Anionic phospholipids and gangliosides across disease stages in human fibro-calcific aortic valves (targeted negative-mode lipidomics)

Aortic valve leaflets from patients operated on for severe aortic stenosis were dissected into mildly diseased, fibrotic and calcific regions. Anionic lipids were quantified by C30 reversed-phase LC with selected reaction monitoring in negative ion mode, using internal standards and normalizing to wet tissue weight. These include phosphatidylserines, phosphatidylinositols, their lyso forms and GM3 gangliosides. Samples are grouped by sex and by tricuspid versus bicuspid valve morphology.

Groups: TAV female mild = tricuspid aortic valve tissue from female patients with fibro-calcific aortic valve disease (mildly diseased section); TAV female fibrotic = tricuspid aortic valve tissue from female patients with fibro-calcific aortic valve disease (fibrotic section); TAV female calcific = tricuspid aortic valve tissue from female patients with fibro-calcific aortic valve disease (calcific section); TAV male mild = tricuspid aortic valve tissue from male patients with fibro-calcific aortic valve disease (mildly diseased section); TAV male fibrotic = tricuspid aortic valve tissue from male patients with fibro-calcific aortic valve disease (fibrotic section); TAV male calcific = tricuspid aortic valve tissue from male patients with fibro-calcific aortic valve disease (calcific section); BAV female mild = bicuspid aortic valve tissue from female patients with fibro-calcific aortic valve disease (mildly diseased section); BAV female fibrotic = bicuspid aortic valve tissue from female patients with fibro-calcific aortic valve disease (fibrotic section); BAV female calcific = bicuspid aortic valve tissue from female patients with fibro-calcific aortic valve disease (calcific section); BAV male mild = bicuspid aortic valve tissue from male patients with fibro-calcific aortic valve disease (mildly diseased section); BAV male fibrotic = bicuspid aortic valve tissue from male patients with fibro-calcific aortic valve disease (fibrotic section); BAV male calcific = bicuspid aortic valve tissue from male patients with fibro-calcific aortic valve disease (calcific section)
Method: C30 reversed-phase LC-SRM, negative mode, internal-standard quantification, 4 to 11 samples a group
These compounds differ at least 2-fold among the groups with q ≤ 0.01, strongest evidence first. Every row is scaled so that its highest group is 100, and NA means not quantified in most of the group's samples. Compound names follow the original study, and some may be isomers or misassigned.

Name,TAV female mild,TAV female fibrotic,TAV female calcific,TAV male mild,TAV male fibrotic,TAV male calcific,BAV female mild,BAV female fibrotic,BAV female calcific,BAV male mild,BAV male fibrotic,BAV male calcific
PS 18:1_20:1,95,72,37,83,89,32,92,72,32,100,67,24
GM3 36:2;O2,20,100,99,52,66,81,40,73,90,22,73,49
PS 18:1_22:1,82,61,35,83,71,33,100,75,28,89,66,30
PS 18:0_18:1,77,79,44,84,80,30,79,100,23,92,73,26
GM3 34:2;O2,18,94,100,38,60,85,24,71,84,25,75,48
LPS 18:1,96,85,45,60,54,31,68,100,38,89,78,34
PS 16:0_18:1,68,63,37,71,70,51,75,63,20,100,56,45
LPI 18:1,30,82,89,34,48,77,22,100,86,31,49,62
PS 18:0_22:5,100,72,54,77,75,39,81,78,31,100,62,56
PI 16:0_22:6,49,87,100,44,58,62,36,81,51,31,59,55
GM3 18:1;O2/18:0,26,77,72,54,76,83,40,100,69,32,81,51
LPI 20:4,35,57,76,41,56,67,26,100,43,34,79,68
LPI 18:0,39,76,100,28,44,66,33,86,55,41,77,60
GM3 39:1;O2,59,100,97,28,53,65,26,79,95,26,57,61
PI 18:0_22:6,59,87,100,53,69,75,35,84,63,36,71,56
GM3 18:1;O2/16:0,30,90,100,47,77,91,31,84,85,43,89,58
PI 17:0_18:2,39,85,100,46,54,51,37,67,49,33,56,54
PI 16:0_16:1,53,96,100,38,58,47,34,82,59,43,57,59
PS 18:0_20:3,91,58,49,72,72,43,100,74,36,87,67,48
PS 18:0_22:6,98,80,70,77,85,53,81,100,40,94,68,47
PS 18:0_22:4,85,82,66,90,100,45,85,85,38,93,80,56
PI 18:0_22:5,68,83,100,53,63,67,44,77,67,58,71,77
PI 16:0_16:0,64,99,100,51,62,71,50,95,51,54,94,56

Phosphatidylserine species are lower in calcific sections in every sex and valve-type group than in mildly diseased or fibrotic tissue. PS 18:1_20:1, for example, falls to roughly a quarter to a third of its peak in calcific tissue. GM3 gangliosides and lysophosphatidylinositols rise from mildly diseased to fibrotic or calcific sections, more clearly in valves from women.